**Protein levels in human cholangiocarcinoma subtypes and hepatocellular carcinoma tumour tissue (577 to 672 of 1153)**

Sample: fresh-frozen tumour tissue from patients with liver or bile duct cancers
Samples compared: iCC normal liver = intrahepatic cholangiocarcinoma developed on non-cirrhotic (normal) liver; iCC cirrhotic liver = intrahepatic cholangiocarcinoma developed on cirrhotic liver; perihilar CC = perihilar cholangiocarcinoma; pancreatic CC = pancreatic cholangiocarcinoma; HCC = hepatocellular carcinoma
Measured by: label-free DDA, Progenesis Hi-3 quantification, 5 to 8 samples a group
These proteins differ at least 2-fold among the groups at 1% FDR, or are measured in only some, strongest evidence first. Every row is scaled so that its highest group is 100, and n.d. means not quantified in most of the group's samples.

FASTKD2, FAST kinase domain-containing protein 2, mitochondrial	iCC normal liver = 27, iCC cirrhotic liver = 24, perihilar CC = 17, pancreatic CC = 100, HCC = 11
PSMD7, 26S proteasome non-ATPase regulatory subunit 7	iCC normal liver = 30, iCC cirrhotic liver = 15, perihilar CC = 16, pancreatic CC = 21, HCC = 100
QSOX1, Sulfhydryl oxidase 1	iCC normal liver = 100, iCC cirrhotic liver = 88, perihilar CC = 94, pancreatic CC = 100, HCC = 18
RMND1, Required for meiotic nuclear division protein 1 homolog	iCC normal liver = 29, iCC cirrhotic liver = 27, perihilar CC = 33, pancreatic CC = 33, HCC = 100
CPT1A, Carnitine O-palmitoyltransferase 1, liver isoform	iCC normal liver = 38, iCC cirrhotic liver = 25, perihilar CC = 23, pancreatic CC = 28, HCC = 100
APOBR, Apolipoprotein B receptor	iCC normal liver = 94, iCC cirrhotic liver = 87, perihilar CC = 100, pancreatic CC = 66, HCC = 19
FGL2, Fibroleukin	iCC normal liver = 26, iCC cirrhotic liver = 100, perihilar CC = 42, pancreatic CC = 10, HCC = 33
POFUT1, GDP-fucose protein O-fucosyltransferase 1	iCC normal liver = 35, iCC cirrhotic liver = 25, perihilar CC = 35, pancreatic CC = 38, HCC = 100
MAP1B, Microtubule-associated protein 1B	iCC normal liver = 59, iCC cirrhotic liver = 100, perihilar CC = 64, pancreatic CC = 35, HCC = 15
SAFB2, Scaffold attachment factor B2	iCC normal liver = 53, iCC cirrhotic liver = 100, perihilar CC = 34, pancreatic CC = 73, HCC = 21
SLC4A7, Sodium bicarbonate cotransporter 3	iCC normal liver = 41, iCC cirrhotic liver = 42, perihilar CC = 27, pancreatic CC = 100, HCC = 21
SIPA1, Signal-induced proliferation-associated protein 1	iCC normal liver = 32, iCC cirrhotic liver = 100, perihilar CC = 40, pancreatic CC = 59, HCC = 15
ACOT13, Acyl-coenzyme A thioesterase 13	iCC normal liver = 30, iCC cirrhotic liver = 24, perihilar CC = 39, pancreatic CC = 20, HCC = 100
SIN3A, Paired amphipathic helix protein Sin3a	iCC normal liver = 52, iCC cirrhotic liver = 100, perihilar CC = 31, pancreatic CC = 55, HCC = 21
AS3MT, Arsenite methyltransferase	iCC normal liver = 15, iCC cirrhotic liver = 13, perihilar CC = 12, pancreatic CC = 16, HCC = 100
HDGFL3, Hepatoma-derived growth factor-related protein 3	iCC normal liver = 70, iCC cirrhotic liver = 100, perihilar CC = 46, pancreatic CC = 48, HCC = 21
DNASE1L1, Deoxyribonuclease-1-like 1	iCC normal liver = 52, iCC cirrhotic liver = 68, perihilar CC = 100, pancreatic CC = 71, HCC = 22
CNN1, Calponin-1	iCC normal liver = 82, iCC cirrhotic liver = 100, perihilar CC = 97, pancreatic CC = 96, HCC = 14
IGHM, Immunoglobulin heavy constant mu	iCC normal liver = 74, iCC cirrhotic liver = 94, perihilar CC = 99, pancreatic CC = 100, HCC = 14
CANT1, Soluble calcium-activated nucleotidase 1	iCC normal liver = 28, iCC cirrhotic liver = 24, perihilar CC = 100, pancreatic CC = 70, HCC = 19
CEACAM1, Cell adhesion molecule CEACAM1	iCC normal liver = 22, iCC cirrhotic liver = 10, perihilar CC = 28, pancreatic CC = 31, HCC = 100
ISYNA1, Inositol-3-phosphate synthase 1	iCC normal liver = 98, iCC cirrhotic liver = 100, perihilar CC = 28, pancreatic CC = 60, HCC = 14
ACADSB, Short/branched chain specific acyl-CoA dehydrogenase, mitochondrial	iCC normal liver = 29, iCC cirrhotic liver = 25, perihilar CC = 38, pancreatic CC = 18, HCC = 100
TIMM8B, Mitochondrial import inner membrane translocase subunit Tim8 B	iCC normal liver = 41, iCC cirrhotic liver = 32, perihilar CC = 25, pancreatic CC = 48, HCC = 100
H1-10, Histone H1.10	iCC normal liver = 71, iCC cirrhotic liver = 100, perihilar CC = 76, pancreatic CC = 60, HCC = 30
STK24, Serine/threonine-protein kinase 24	iCC normal liver = 91, iCC cirrhotic liver = 72, perihilar CC = 98, pancreatic CC = 100, HCC = 23
HK1, Hexokinase-1	iCC normal liver = 61, iCC cirrhotic liver = 60, perihilar CC = 100, pancreatic CC = 91, HCC = 21
GPX1, Glutathione peroxidase 1	iCC normal liver = 43, iCC cirrhotic liver = 47, perihilar CC = 100, pancreatic CC = 48, HCC = 18
TAGLN, Transgelin	iCC normal liver = 89, iCC cirrhotic liver = 100, perihilar CC = 77, pancreatic CC = 64, HCC = 15
MACROH2A1, Core histone macro-H2A.1	iCC normal liver = 100, iCC cirrhotic liver = 43, perihilar CC = 31, pancreatic CC = 24, HCC = 11
PSMD3, 26S proteasome non-ATPase regulatory subunit 3	iCC normal liver = 36, iCC cirrhotic liver = 21, perihilar CC = 37, pancreatic CC = 32, HCC = 100
SMDT1, Essential MCU regulator, mitochondrial	iCC normal liver = 54, iCC cirrhotic liver = 30, perihilar CC = 100, pancreatic CC = 76, HCC = 19
VCL, Vinculin	iCC normal liver = 72, iCC cirrhotic liver = 100, perihilar CC = 75, pancreatic CC = 47, HCC = 22
PC, Pyruvate carboxylase, mitochondrial	iCC normal liver = 41, iCC cirrhotic liver = 29, perihilar CC = 43, pancreatic CC = 33, HCC = 100
GLDC, Glycine dehydrogenase (decarboxylating), mitochondrial	iCC normal liver = 18, iCC cirrhotic liver = 18, perihilar CC = 11, pancreatic CC = 19, HCC = 100
CPT2, Carnitine O-palmitoyltransferase 2, mitochondrial	iCC normal liver = 35, iCC cirrhotic liver = 24, perihilar CC = 34, pancreatic CC = 24, HCC = 100
CALCRL, Calcitonin gene-related peptide type 1 receptor	iCC normal liver = 30, iCC cirrhotic liver = 100, perihilar CC = 28, pancreatic CC = 9, HCC = 35
RAC2, Ras-related C3 botulinum toxin substrate 2	iCC normal liver = 87, iCC cirrhotic liver = 82, perihilar CC = 100, pancreatic CC = 36, HCC = 22
SH3BGRL, Adapter SH3BGRL	iCC normal liver = 68, iCC cirrhotic liver = 100, perihilar CC = 91, pancreatic CC = 75, HCC = 22
PIK3C2A, Phosphatidylinositol 4-phosphate 3-kinase C2 domain-containing subunit alpha	iCC normal liver = 45, iCC cirrhotic liver = 56, perihilar CC = 12, pancreatic CC = 100, HCC = 13
CTSH, Pro-cathepsin H	iCC normal liver = 100, iCC cirrhotic liver = 70, perihilar CC = 55, pancreatic CC = 29, HCC = 15
LY75, Lymphocyte antigen 75	iCC normal liver = 14, iCC cirrhotic liver = 28, perihilar CC = 100, pancreatic CC = 21, HCC = 13
AK1, Adenylate kinase isoenzyme 1	iCC normal liver = 13, iCC cirrhotic liver = 24, perihilar CC = 100, pancreatic CC = 20, HCC = 30
FLRT3, Leucine-rich repeat transmembrane protein FLRT3	iCC normal liver = 71, iCC cirrhotic liver = 91, perihilar CC = 100, pancreatic CC = 74, HCC = 22
POP1, Ribonucleases P/MRP protein subunit POP1	iCC normal liver = 46, iCC cirrhotic liver = 100, perihilar CC = 15, pancreatic CC = 78, HCC = 26
CCDC51, Mitochondrial potassium channel	iCC normal liver = 24, iCC cirrhotic liver = 17, perihilar CC = 14, pancreatic CC = 21, HCC = 100
LAMC2, Laminin subunit gamma-2	iCC normal liver = 20, iCC cirrhotic liver = 16, perihilar CC = 100, pancreatic CC = 80, HCC = 12
GPD2, Glycerol-3-phosphate dehydrogenase, mitochondrial	iCC normal liver = 47, iCC cirrhotic liver = 41, perihilar CC = 100, pancreatic CC = 94, HCC = 29
PSAT1, Phosphoserine aminotransferase	iCC normal liver = 17, iCC cirrhotic liver = 13, perihilar CC = 31, pancreatic CC = 21, HCC = 100
SERPINB5, Serpin B5	iCC normal liver = 18, iCC cirrhotic liver = 11, perihilar CC = 100, pancreatic CC = 44, HCC = 18
CD44, CD44 antigen	iCC normal liver = 38, iCC cirrhotic liver = 53, perihilar CC = 100, pancreatic CC = 93, HCC = 21
ALDH3B1, Aldehyde dehydrogenase family 3 member B1	iCC normal liver = 55, iCC cirrhotic liver = 57, perihilar CC = 100, pancreatic CC = 44, HCC = 15
DIAPH2, Protein diaphanous homolog 2	iCC normal liver = 70, iCC cirrhotic liver = 80, perihilar CC = 61, pancreatic CC = 10, HCC = 100
ENDOD1, Endonuclease domain-containing 1 protein	iCC normal liver = 57, iCC cirrhotic liver = 62, perihilar CC = 100, pancreatic CC = 41, HCC = 20
TMEM119, Transmembrane protein 119	iCC normal liver = 22, iCC cirrhotic liver = 100, perihilar CC = 64, pancreatic CC = 28, HCC = 17
HACD3, Very-long-chain (3R)-3-hydroxyacyl-CoA dehydratase 3	iCC normal liver = 46, iCC cirrhotic liver = 32, perihilar CC = 31, pancreatic CC = 29, HCC = 100
FAM210A, Protein FAM210A	iCC normal liver = 41, iCC cirrhotic liver = 30, perihilar CC = 26, pancreatic CC = 27, HCC = 100
PYCR2, Pyrroline-5-carboxylate reductase 2	iCC normal liver = 62, iCC cirrhotic liver = 33, perihilar CC = 83, pancreatic CC = 100, HCC = 17
GOT2, Aspartate aminotransferase, mitochondrial	iCC normal liver = 27, iCC cirrhotic liver = 21, perihilar CC = 42, pancreatic CC = 24, HCC = 100
CFB, Complement factor B	iCC normal liver = 25, iCC cirrhotic liver = 27, perihilar CC = 30, pancreatic CC = 16, HCC = 100
BCKDK, Branched-chain alpha-ketoacid dehydrogenase kinase	iCC normal liver = 26, iCC cirrhotic liver = 24, perihilar CC = 28, pancreatic CC = 39, HCC = 100
CSNK1A1, Casein kinase I isoform alpha	iCC normal liver = 91, iCC cirrhotic liver = 66, perihilar CC = 60, pancreatic CC = 100, HCC = 24
ASL, Argininosuccinate lyase	iCC normal liver = 33, iCC cirrhotic liver = 23, perihilar CC = 28, pancreatic CC = 24, HCC = 100
PLXNC1, Plexin-C1	iCC normal liver = 74, iCC cirrhotic liver = 94, perihilar CC = 100, pancreatic CC = 63, HCC = 22
HIBCH, 3-hydroxyisobutyryl-CoA hydrolase, mitochondrial	iCC normal liver = 60, iCC cirrhotic liver = 22, perihilar CC = 27, pancreatic CC = 37, HCC = 100
THBS1, Thrombospondin-1	iCC normal liver = 68, iCC cirrhotic liver = 100, perihilar CC = 55, pancreatic CC = 35, HCC = 10
LMCD1, LIM and cysteine-rich domains protein 1	iCC normal liver = 61, iCC cirrhotic liver = 100, perihilar CC = 43, pancreatic CC = 34, HCC = 17
NSUN5, 28S rRNA (cytosine-C(5))-methyltransferase	iCC normal liver = 97, iCC cirrhotic liver = 100, perihilar CC = 19, pancreatic CC = 71, HCC = 20
CXADR, Coxsackievirus and adenovirus receptor	iCC normal liver = 44, iCC cirrhotic liver = 27, perihilar CC = 28, pancreatic CC = 24, HCC = 100
TP53I11, Tumor protein p53-inducible protein 11	iCC normal liver = 56, iCC cirrhotic liver = 59, perihilar CC = 100, pancreatic CC = 57, HCC = 16
UBXN1, UBX domain-containing protein 1	iCC normal liver = 30, iCC cirrhotic liver = 17, perihilar CC = 30, pancreatic CC = 33, HCC = 100
PPP6R2, Serine/threonine-protein phosphatase 6 regulatory subunit 2	iCC normal liver = 16, iCC cirrhotic liver = 18, perihilar CC = 23, pancreatic CC = 15, HCC = 100
RAE1, mRNA export factor RAE1	iCC normal liver = 57, iCC cirrhotic liver = 100, perihilar CC = 60, pancreatic CC = 74, HCC = 25
RAB3B, Ras-related protein Rab-3B	iCC normal liver = 50, iCC cirrhotic liver = 30, perihilar CC = 94, pancreatic CC = 100, HCC = 68
CPA1, Carboxypeptidase A1	iCC normal liver = 63, iCC cirrhotic liver = 15, perihilar CC = 56, pancreatic CC = 100, HCC = 29
DOLPP1, Dolichyldiphosphatase 1	iCC normal liver = 23, iCC cirrhotic liver = 20, perihilar CC = 28, pancreatic CC = 23, HCC = 100
MYO6, Unconventional myosin-VI	iCC normal liver = 75, iCC cirrhotic liver = 44, perihilar CC = 21, pancreatic CC = 100, HCC = 17
BCKDHA, 2-oxoisovalerate dehydrogenase subunit alpha, mitochondrial	iCC normal liver = 27, iCC cirrhotic liver = 21, perihilar CC = 56, pancreatic CC = 37, HCC = 100
NSDHL, Sterol-4-alpha-carboxylate 3-dehydrogenase, decarboxylating	iCC normal liver = 31, iCC cirrhotic liver = 25, perihilar CC = 19, pancreatic CC = 30, HCC = 100
OLFML1, Olfactomedin-like protein 1	iCC normal liver = 26, iCC cirrhotic liver = 100, perihilar CC = 34, pancreatic CC = 20, HCC = 13
FLNC, Filamin-C	iCC normal liver = 26, iCC cirrhotic liver = 18, perihilar CC = 26, pancreatic CC = 26, HCC = 100
SERPINC1, Antithrombin-III	iCC normal liver = 29, iCC cirrhotic liver = 28, perihilar CC = 25, pancreatic CC = 15, HCC = 100
NNT, NAD(P) transhydrogenase, mitochondrial	iCC normal liver = 28, iCC cirrhotic liver = 29, perihilar CC = 31, pancreatic CC = 19, HCC = 100
SPP1, Osteopontin	iCC normal liver = 100, iCC cirrhotic liver = 97, perihilar CC = 13, pancreatic CC = 13, HCC = 27
ARPC5, Actin-related protein 2/3 complex subunit 5	iCC normal liver = 63, iCC cirrhotic liver = 92, perihilar CC = 100, pancreatic CC = 83, HCC = 28
GALNT6, Polypeptide N-acetylgalactosaminyltransferase 6	iCC normal liver = 24, iCC cirrhotic liver = 18, perihilar CC = 65, pancreatic CC = 100, HCC = 17
NOP56, Nucleolar protein 56	iCC normal liver = 80, iCC cirrhotic liver = 100, perihilar CC = 67, pancreatic CC = 60, HCC = 21
NT5E, 5'-nucleotidase	iCC normal liver = 27, iCC cirrhotic liver = 34, perihilar CC = 70, pancreatic CC = 22, HCC = 100
ACADM, Medium-chain specific acyl-CoA dehydrogenase, mitochondrial	iCC normal liver = 36, iCC cirrhotic liver = 23, perihilar CC = 33, pancreatic CC = 38, HCC = 100
ASH2L, Set1/Ash2 histone methyltransferase complex subunit ASH2	iCC normal liver = 77, iCC cirrhotic liver = 100, perihilar CC = 22, pancreatic CC = 77, HCC = 43
CAPZA1, F-actin-capping protein subunit alpha-1	iCC normal liver = 60, iCC cirrhotic liver = 81, perihilar CC = 100, pancreatic CC = 46, HCC = 27
TOR1AIP2, Torsin-1A-interacting protein 2	iCC normal liver = 45, iCC cirrhotic liver = 22, perihilar CC = 18, pancreatic CC = 13, HCC = 100
PODXL, Podocalyxin	iCC normal liver = 77, iCC cirrhotic liver = 92, perihilar CC = 100, pancreatic CC = 80, HCC = 22
SFXN2, Sideroflexin-2	iCC normal liver = 32, iCC cirrhotic liver = 21, perihilar CC = 29, pancreatic CC = 27, HCC = 100
THY1, Thy-1 membrane glycoprotein	iCC normal liver = 42, iCC cirrhotic liver = 100, perihilar CC = 65, pancreatic CC = 71, HCC = 18
DNPH1, 5-hydroxymethyl-dUMP N-hydrolase	iCC normal liver = 37, iCC cirrhotic liver = 26, perihilar CC = 23, pancreatic CC = 26, HCC = 100